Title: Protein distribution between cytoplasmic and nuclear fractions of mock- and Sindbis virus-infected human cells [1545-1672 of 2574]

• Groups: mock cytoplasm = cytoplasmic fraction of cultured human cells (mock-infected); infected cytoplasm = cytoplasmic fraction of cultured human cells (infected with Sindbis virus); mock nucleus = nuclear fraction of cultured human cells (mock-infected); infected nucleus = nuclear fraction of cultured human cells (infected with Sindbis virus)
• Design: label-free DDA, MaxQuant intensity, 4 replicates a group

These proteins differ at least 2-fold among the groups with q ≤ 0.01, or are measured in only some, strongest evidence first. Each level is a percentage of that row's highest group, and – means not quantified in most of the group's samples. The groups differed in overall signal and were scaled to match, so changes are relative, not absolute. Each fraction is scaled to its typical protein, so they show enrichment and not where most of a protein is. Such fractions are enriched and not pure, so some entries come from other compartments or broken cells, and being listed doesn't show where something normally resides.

• ABRAXAS2 (BRISC complex subunit Abraxas 2) [Q15018]; mock cytoplasm = 95, infected cytoplasm = 100, mock nucleus = 16, infected nucleus = 13
• SLC3A2 (Amino acid transporter heavy chain SLC3A2) [P08195]; mock cytoplasm = 86, infected cytoplasm = 100, mock nucleus = 11, infected nucleus = 12
• FXR1 (RNA-binding protein FXR1) [P51114]; mock cytoplasm = 25, infected cytoplasm = 28, mock nucleus = 37, infected nucleus = 100
• PPIH (Peptidyl-prolyl cis-trans isomerase H) [O43447]; mock cytoplasm = 22, infected cytoplasm = 23, mock nucleus = 100, infected nucleus = 79
• SIRT1 (NAD-dependent protein deacetylase sirtuin-1) [Q96EB6]; mock cytoplasm = 44, infected cytoplasm = 100, mock nucleus = 6, infected nucleus = –
• EPHX1 (Epoxide hydrolase 1) [P07099]; mock cytoplasm = 85, infected cytoplasm = 100, mock nucleus = 7, infected nucleus = 8
• TPM2 (Tropomyosin beta chain) [P07951]; mock cytoplasm = 100, infected cytoplasm = 83, mock nucleus = 12, infected nucleus = –
• KTN1 (Kinectin) [Q86UP2]; mock cytoplasm = 16, infected cytoplasm = 6, mock nucleus = 100, infected nucleus = 16
• AP3M1 (AP-3 complex subunit mu-1) [Q9Y2T2]; mock cytoplasm = 81, infected cytoplasm = 100, mock nucleus = 16, infected nucleus = 23
• MESD (LRP chaperone MESD) [Q14696]; mock cytoplasm = 94, infected cytoplasm = 100, mock nucleus = 14, infected nucleus = 12
• LGALS3BP (Galectin-3-binding protein) [Q08380]; mock cytoplasm = 100, infected cytoplasm = 29, mock nucleus = 49, infected nucleus = 7
• PRIM2 (DNA primase large subunit) [P49643]; mock cytoplasm = 100, infected cytoplasm = 65, mock nucleus = 100, infected nucleus = 10
• USP11 (Ubiquitin carboxyl-terminal hydrolase 11) [P51784]; mock cytoplasm = 100, infected cytoplasm = 86, mock nucleus = 11, infected nucleus = 19
• GATAD2B (Transcriptional repressor p66-beta) [Q8WXI9]; mock cytoplasm = 29, infected cytoplasm = 17, mock nucleus = 100, infected nucleus = 87
• RAD51 (DNA repair protein RAD51 homolog 1) [Q06609]; mock cytoplasm = 13, infected cytoplasm = –, mock nucleus = 100, infected nucleus = 89
• SATB1 (DNA-binding protein SATB1) [Q01826]; mock cytoplasm = 11, infected cytoplasm = –, mock nucleus = 24, infected nucleus = 100
• TAB1 (TGF-beta-activated kinase 1 and MAP3K7-binding protein 1) [Q15750]; mock cytoplasm = 100, infected cytoplasm = 93, mock nucleus = –, infected nucleus = 9
• RHEB (GTP-binding protein Rheb) [Q15382]; mock cytoplasm = 100, infected cytoplasm = 65, mock nucleus = 11, infected nucleus = 19
• RPL23A (Large ribosomal subunit protein uL23) [P62750]; mock cytoplasm = 28, infected cytoplasm = 42, mock nucleus = 91, infected nucleus = 100
• UBXN1 (UBX domain-containing protein 1) [Q04323]; mock cytoplasm = 88, infected cytoplasm = 100, mock nucleus = 13, infected nucleus = 9
• SDHB (Succinate dehydrogenase [ubiquinone] iron-sulfur subunit, mitochondrial) [P21912]; mock cytoplasm = 99, infected cytoplasm = 100, mock nucleus = 9, infected nucleus = 6
• PSMB2 (Proteasome subunit beta type-2) [P49721]; mock cytoplasm = 86, infected cytoplasm = 100, mock nucleus = 22, infected nucleus = 8
• USP7 (Ubiquitin carboxyl-terminal hydrolase 7) [Q93009]; mock cytoplasm = 22, infected cytoplasm = 31, mock nucleus = 100, infected nucleus = 80
• DYNC2H1 (Cytoplasmic dynein 2 heavy chain 1) [Q8NCM8]; mock cytoplasm = 14, infected cytoplasm = 19, mock nucleus = 43, infected nucleus = 100
• TNPO3 (Transportin-3) [Q9Y5L0]; mock cytoplasm = 87, infected cytoplasm = 100, mock nucleus = 6, infected nucleus = 9
• RTN4 (Reticulon-4) [Q9NQC3]; mock cytoplasm = 90, infected cytoplasm = 100, mock nucleus = 12, infected nucleus = 10
• SEC23IP (SEC23-interacting protein) [Q9Y6Y8]; mock cytoplasm = 84, infected cytoplasm = 100, mock nucleus = 63, infected nucleus = 5
• SUPT5H (Transcription elongation factor SPT5) [O00267]; mock cytoplasm = 37, infected cytoplasm = 50, mock nucleus = 100, infected nucleus = 24
• LSM8 (U6 snRNA-associated Sm-like protein LSm8) [O95777]; mock cytoplasm = 12, infected cytoplasm = 21, mock nucleus = 100, infected nucleus = 43
• STAU1 (Double-stranded RNA-binding protein Staufen homolog 1) [O95793]; mock cytoplasm = 27, infected cytoplasm = 28, mock nucleus = 68, infected nucleus = 100
• EIF2B1 (Translation initiation factor eIF2B subunit alpha) [Q14232]; mock cytoplasm = 61, infected cytoplasm = 100, mock nucleus = 11, infected nucleus = –
• CSTF2T (Cleavage stimulation factor subunit 2 tau variant) [Q9H0L4]; mock cytoplasm = 10, infected cytoplasm = 9, mock nucleus = 100, infected nucleus = 24
• RANBP1 (Ran-specific GTPase-activating protein) [P43487]; mock cytoplasm = 71, infected cytoplasm = 100, mock nucleus = 23, infected nucleus = 16
• TRIP6 (Thyroid receptor-interacting protein 6) [Q15654]; mock cytoplasm = 100, infected cytoplasm = 84, mock nucleus = 43, infected nucleus = 17
• SLC7A5/SLC7A7 (Large neutral amino acids transporter small subunit 1) [Q01650]; mock cytoplasm = 17, infected cytoplasm = 18, mock nucleus = 76, infected nucleus = 100
• EWSR1 (RNA-binding protein EWS) [Q01844]; mock cytoplasm = 24, infected cytoplasm = 39, mock nucleus = 100, infected nucleus = 50
• TBC1D10B (TBC1 domain family member 10B) [Q4KMP7]; mock cytoplasm = 89, infected cytoplasm = 100, mock nucleus = 5, infected nucleus = 25
• SCARB1 (Scavenger receptor class B member 1) [Q8WTV0]; mock cytoplasm = 100, infected cytoplasm = 85, mock nucleus = –, infected nucleus = 10
• PTPN1 (Tyrosine-protein phosphatase non-receptor type 1) [P18031]; mock cytoplasm = 91, infected cytoplasm = 100, mock nucleus = 16, infected nucleus = 10
• AIP (AH receptor-interacting protein) [O00170]; mock cytoplasm = 92, infected cytoplasm = 100, mock nucleus = 20, infected nucleus = 18
• CAPN1 (Calpain-1 catalytic subunit) [P07384]; mock cytoplasm = 100, infected cytoplasm = 89, mock nucleus = 14, infected nucleus = 9
• ADRM1 (Proteasomal ubiquitin receptor ADRM1) [Q16186]; mock cytoplasm = 99, infected cytoplasm = 100, mock nucleus = 17, infected nucleus = 7
• PTMS (Parathymosin) [P20962]; mock cytoplasm = 90, infected cytoplasm = 100, mock nucleus = 9, infected nucleus = 15
• TAGLN2 (Transgelin-2) [P37802]; mock cytoplasm = 95, infected cytoplasm = 100, mock nucleus = 21, infected nucleus = 18
• RAVER1 (Ribonucleoprotein PTB-binding 1) [Q8IY67]; mock cytoplasm = 100, infected cytoplasm = 87, mock nucleus = 47, infected nucleus = 3
• ECHS1 (Enoyl-CoA hydratase, mitochondrial) [P30084]; mock cytoplasm = 87, infected cytoplasm = 100, mock nucleus = 27, infected nucleus = 11
• HLA-A (HLA class I histocompatibility antigen, A alpha chain) [P04439]; mock cytoplasm = 100, infected cytoplasm = 39, mock nucleus = 18, infected nucleus = 28
• YBX1 (Y-box-binding protein 1) [P67809]; mock cytoplasm = 24, infected cytoplasm = 29, mock nucleus = 45, infected nucleus = 100
• DDX46 (Probable ATP-dependent RNA helicase DDX46) [Q7L014]; mock cytoplasm = 31, infected cytoplasm = 32, mock nucleus = 100, infected nucleus = 86
• PPP5C (Serine/threonine-protein phosphatase 5) [P53041]; mock cytoplasm = 86, infected cytoplasm = 100, mock nucleus = 13, infected nucleus = 13
• ATP5F1B (ATP synthase F(1) complex subunit beta, mitochondrial) [P06576]; mock cytoplasm = 96, infected cytoplasm = 100, mock nucleus = 20, infected nucleus = 16
• INO80 (Chromatin-remodeling ATPase INO80) [Q9ULG1]; mock cytoplasm = 18, infected cytoplasm = 16, mock nucleus = 71, infected nucleus = 100
• EIF2B4 (Translation initiation factor eIF2B subunit delta) [Q9UI10]; mock cytoplasm = 90, infected cytoplasm = 100, mock nucleus = 13, infected nucleus = 21
• MORC2 (ATPase MORC2) [Q9Y6X9]; mock cytoplasm = 25, infected cytoplasm = 16, mock nucleus = 100, infected nucleus = 98
• CDC26 (Anaphase-promoting complex subunit CDC26) [Q8NHZ8]; mock cytoplasm = 16, infected cytoplasm = 16, mock nucleus = 100, infected nucleus = 79
• PDLIM5 (PDZ and LIM domain protein 5) [Q96HC4]; mock cytoplasm = 79, infected cytoplasm = 100, mock nucleus = 17, infected nucleus = 12
• DYNLRB1/DYNLRB2 (Dynein light chain roadblock-type 1) [Q9NP97]; mock cytoplasm = 100, infected cytoplasm = 80, mock nucleus = 6, infected nucleus = 16
• SAP30BP (SAP30-binding protein) [Q9UHR5]; mock cytoplasm = 18, infected cytoplasm = 16, mock nucleus = 100, infected nucleus = 76
• ISYNA1 (Inositol-3-phosphate synthase 1) [Q9NPH2]; mock cytoplasm = 100, infected cytoplasm = 62, mock nucleus = 17, infected nucleus = 9
• PPP1R14B (Protein phosphatase 1 regulatory subunit 14B) [Q96C90]; mock cytoplasm = 83, infected cytoplasm = 100, mock nucleus = 14, infected nucleus = 24
• ARL6IP5 (PRA1 family protein 3) [O75915]; mock cytoplasm = 100, infected cytoplasm = 96, mock nucleus = 9, infected nucleus = 8
• HADHA (Trifunctional enzyme subunit alpha, mitochondrial) [P40939]; mock cytoplasm = 21, infected cytoplasm = 30, mock nucleus = 100, infected nucleus = 84
• ANP32E (Acidic leucine-rich nuclear phosphoprotein 32 family member E) [Q9BTT0]; mock cytoplasm = 93, infected cytoplasm = 100, mock nucleus = 20, infected nucleus = 21
• SAR1B (Small COPII coat GTPase SAR1B) [Q9Y6B6]; mock cytoplasm = 78, infected cytoplasm = 100, mock nucleus = 18, infected nucleus = 5
• MGST3 (Glutathione S-transferase 3, mitochondrial) [O14880]; mock cytoplasm = 13, infected cytoplasm = 17, mock nucleus = 100, infected nucleus = 70
• CIAO1 (Probable cytosolic iron-sulfur protein assembly protein CIAO1) [O76071]; mock cytoplasm = 71, infected cytoplasm = 100, mock nucleus = 8, infected nucleus = –
• BCKDHA (2-oxoisovalerate dehydrogenase subunit alpha, mitochondrial) [P12694]; mock cytoplasm = 100, infected cytoplasm = 46, mock nucleus = 4, infected nucleus = 6
• LAMP2 (Lysosome-associated membrane glycoprotein 2) [P13473]; mock cytoplasm = 86, infected cytoplasm = 100, mock nucleus = 19, infected nucleus = 21
• TXNL4A (Thioredoxin-like protein 4A) [P83876]; mock cytoplasm = –, infected cytoplasm = –, mock nucleus = 11, infected nucleus = 100
• SCIN (Scinderin) [Q9Y6U3]; mock cytoplasm = 23, infected cytoplasm = 24, mock nucleus = 33, infected nucleus = 100
• ACADVL (Very long-chain specific acyl-CoA dehydrogenase, mitochondrial) [P49748]; mock cytoplasm = 21, infected cytoplasm = 11, mock nucleus = 73, infected nucleus = 100
• HOXC13 (Homeobox protein Hox-C13) [P31276]; mock cytoplasm = –, infected cytoplasm = –, mock nucleus = 100, infected nucleus = 12
• KLC1 (Kinesin light chain 1) [Q07866]; mock cytoplasm = 83, infected cytoplasm = 100, mock nucleus = 25, infected nucleus = 23
• SSB (Lupus La protein) [P05455]; mock cytoplasm = 93, infected cytoplasm = 100, mock nucleus = 31, infected nucleus = 25
• TOMM70 (Mitochondrial import receptor subunit TOM70) [O94826]; mock cytoplasm = 95, infected cytoplasm = 100, mock nucleus = 30, infected nucleus = 14
• MRPS21 (Small ribosomal subunit protein bS21m) [P82921]; mock cytoplasm = 100, infected cytoplasm = 82, mock nucleus = 15, infected nucleus = 15
• NUDCD1 (NudC domain-containing protein 1) [Q96RS6]; mock cytoplasm = 88, infected cytoplasm = 100, mock nucleus = 7, infected nucleus = –
• RUVBL1 (RuvB-like 1) [Q9Y265]; mock cytoplasm = 30, infected cytoplasm = 30, mock nucleus = 86, infected nucleus = 100
• WDR77 (Methylosome protein WDR77) [Q9BQA1]; mock cytoplasm = 66, infected cytoplasm = 100, mock nucleus = 9, infected nucleus = 12
• FECH (Ferrochelatase, mitochondrial) [P22830]; mock cytoplasm = 100, infected cytoplasm = 89, mock nucleus = 36, infected nucleus = 10
• UBA3 (NEDD8-activating enzyme E1 catalytic subunit) [Q8TBC4]; mock cytoplasm = 76, infected cytoplasm = 100, mock nucleus = 17, infected nucleus = 31
• PRC1 (Protein regulator of cytokinesis 1) [O43663]; mock cytoplasm = 15, infected cytoplasm = 14, mock nucleus = 100, infected nucleus = 27
• FNTA (Protein farnesyltransferase/geranylgeranyltransferase type-1 subunit alpha) [P49354]; mock cytoplasm = 59, infected cytoplasm = 100, mock nucleus = 8, infected nucleus = 21
• PTMA (Prothymosin alpha) [P06454]; mock cytoplasm = 100, infected cytoplasm = 98, mock nucleus = 18, infected nucleus = 21
• POLE3 (DNA polymerase epsilon subunit 3) [Q9NRF9]; mock cytoplasm = 14, infected cytoplasm = 17, mock nucleus = 50, infected nucleus = 100
• RTTN (Rotatin) [Q86VV8]; mock cytoplasm = 19, infected cytoplasm = 32, mock nucleus = 75, infected nucleus = 100
• FN3KRP (Ketosamine-3-kinase) [Q9HA64]; mock cytoplasm = 85, infected cytoplasm = 100, mock nucleus = 10, infected nucleus = –
• IDI1 (Isopentenyl-diphosphate Delta-isomerase 1) [Q13907]; mock cytoplasm = 92, infected cytoplasm = 100, mock nucleus = 15, infected nucleus = 14
• SRPK2 (SRSF protein kinase 2) [P78362]; mock cytoplasm = 19, infected cytoplasm = 18, mock nucleus = 100, infected nucleus = 73
• CKS1B (Cyclin-dependent kinases regulatory subunit 1) [P61024]; mock cytoplasm = 100, infected cytoplasm = 50, mock nucleus = 11, infected nucleus = –
• CHCHD3 (MICOS complex subunit MIC19) [Q9NX63]; mock cytoplasm = 21, infected cytoplasm = 16, mock nucleus = 100, infected nucleus = 41
• LRBA (Lipopolysaccharide-responsive and beige-like anchor protein) [P50851]; mock cytoplasm = 84, infected cytoplasm = 100, mock nucleus = 13, infected nucleus = –
• DYNLL1 (Dynein light chain 1, cytoplasmic) [P63167]; mock cytoplasm = 17, infected cytoplasm = 18, mock nucleus = 87, infected nucleus = 100
• CHMP5 (Charged multivesicular body protein 5) [Q9NZZ3]; mock cytoplasm = 100, infected cytoplasm = 90, mock nucleus = 24, infected nucleus = 9
• PAPSS2 (Bifunctional 3'-phosphoadenosine 5'-phosphosulfate synthase 2) [O95340]; mock cytoplasm = 89, infected cytoplasm = 100, mock nucleus = 20, infected nucleus = 13
• NSUN2 (RNA cytosine C(5)-methyltransferase NSUN2) [Q08J23]; mock cytoplasm = 81, infected cytoplasm = 100, mock nucleus = 49, infected nucleus = 19
• EMC1 (ER membrane protein complex subunit 1) [Q8N766]; mock cytoplasm = 100, infected cytoplasm = 90, mock nucleus = 22, infected nucleus = 20
• IPO11 (Importin-11) [Q9UI26]; mock cytoplasm = 100, infected cytoplasm = 97, mock nucleus = 15, infected nucleus = –
• PPP4R3A (Serine/threonine-protein phosphatase 4 regulatory subunit 3A) [Q6IN85]; mock cytoplasm = 90, infected cytoplasm = 100, mock nucleus = 14, infected nucleus = –
• ROCK2 (Rho-associated protein kinase 2) [O75116]; mock cytoplasm = 80, infected cytoplasm = 100, mock nucleus = 14, infected nucleus = –
• CD2AP (CD2-associated protein) [Q9Y5K6]; mock cytoplasm = 79, infected cytoplasm = 100, mock nucleus = 20, infected nucleus = 18
• ABCF3 (ATP-binding cassette sub-family F member 3) [Q9NUQ8]; mock cytoplasm = 84, infected cytoplasm = 100, mock nucleus = 8, infected nucleus = 13
• ANXA7 (Annexin A7) [P20073]; mock cytoplasm = 19, infected cytoplasm = 25, mock nucleus = 100, infected nucleus = 13
• MRPL13 (Large ribosomal subunit protein uL13m) [Q9BYD1]; mock cytoplasm = 24, infected cytoplasm = 100, mock nucleus = 4, infected nucleus = 10
• IPO7 (Importin-7) [O95373]; mock cytoplasm = 81, infected cytoplasm = 100, mock nucleus = 22, infected nucleus = 26
• GPKOW (G-patch domain and KOW motifs-containing protein) [Q92917]; mock cytoplasm = 26, infected cytoplasm = 29, mock nucleus = 100, infected nucleus = 82
• PUM1 (Pumilio homolog 1) [Q14671]; mock cytoplasm = 30, infected cytoplasm = 25, mock nucleus = 87, infected nucleus = 100
• SSRP1 (FACT complex subunit SSRP1) [Q08945]; mock cytoplasm = 31, infected cytoplasm = 38, mock nucleus = 100, infected nucleus = 72
• THUMPD3 (tRNA (guanine(6)-N(2))-methyltransferase THUMP3) [Q9BV44]; mock cytoplasm = 89, infected cytoplasm = 100, mock nucleus = 6, infected nucleus = –
• CDK6 (Cyclin-dependent kinase 6) [Q00534]; mock cytoplasm = 100, infected cytoplasm = 66, mock nucleus = 8, infected nucleus = –
• SRPRA (Signal recognition particle receptor subunit alpha) [P08240]; mock cytoplasm = 100, infected cytoplasm = 99, mock nucleus = 52, infected nucleus = 13
• BUB3 (Mitotic checkpoint protein BUB3) [O43684]; mock cytoplasm = 31, infected cytoplasm = 30, mock nucleus = 100, infected nucleus = 76
• RSU1 (Ras suppressor protein 1) [Q15404]; mock cytoplasm = 65, infected cytoplasm = 100, mock nucleus = 11, infected nucleus = 23
• DBNL (Drebrin-like protein) [Q9UJU6]; mock cytoplasm = 89, infected cytoplasm = 100, mock nucleus = 18, infected nucleus = 18
• SYNE2 (Nesprin-2) [Q8WXH0]; mock cytoplasm = 15, infected cytoplasm = 17, mock nucleus = 84, infected nucleus = 100
• SCAF8 (SR-related and CTD-associated factor 8) [Q9UPN6]; mock cytoplasm = 14, infected cytoplasm = 16, mock nucleus = 100, infected nucleus = 58
• PFN2 (Profilin-2) [P35080]; mock cytoplasm = 80, infected cytoplasm = 100, mock nucleus = 23, infected nucleus = 21
• SULT1A1/SULT1A2 (Sulfotransferase 1A1) [P50225]; mock cytoplasm = 100, infected cytoplasm = 94, mock nucleus = 17, infected nucleus = 10
• PEG10 (Retrotransposon-derived protein PEG10) [Q86TG7]; mock cytoplasm = 100, infected cytoplasm = 20, mock nucleus = 32, infected nucleus = –
• SEC23A (Protein transport protein Sec23A) [Q15436]; mock cytoplasm = 93, infected cytoplasm = 100, mock nucleus = 15, infected nucleus = –
• RAB1B/RAB1C (Ras-related protein Rab-1B) [Q9H0U4]; mock cytoplasm = 96, infected cytoplasm = 100, mock nucleus = 27, infected nucleus = 50
• BAK1 (Bcl-2 homologous antagonist/killer) [Q16611]; mock cytoplasm = 13, infected cytoplasm = 13, mock nucleus = 100, infected nucleus = 47
• COQ8A (Atypical kinase COQ8A, mitochondrial) [Q8NI60]; mock cytoplasm = 100, infected cytoplasm = 57, mock nucleus = –, infected nucleus = 12
• IGBP1 (Immunoglobulin-binding protein 1) [P78318]; mock cytoplasm = 100, infected cytoplasm = 88, mock nucleus = 17, infected nucleus = 27
• BTF3L4 (Transcription factor BTF3 homolog 4) [Q96K17]; mock cytoplasm = 67, infected cytoplasm = 100, mock nucleus = 59, infected nucleus = 17
• UBQLN1 (Ubiquilin-1) [Q9UMX0]; mock cytoplasm = 100, infected cytoplasm = 81, mock nucleus = 21, infected nucleus = 19
• CELF1 (CUGBP Elav-like family member 1) [Q92879]; mock cytoplasm = 19, infected cytoplasm = 26, mock nucleus = 100, infected nucleus = 39
• RAB18 (Ras-related protein Rab-18) [Q9NP72]; mock cytoplasm = 100, infected cytoplasm = 74, mock nucleus = 19, infected nucleus = 34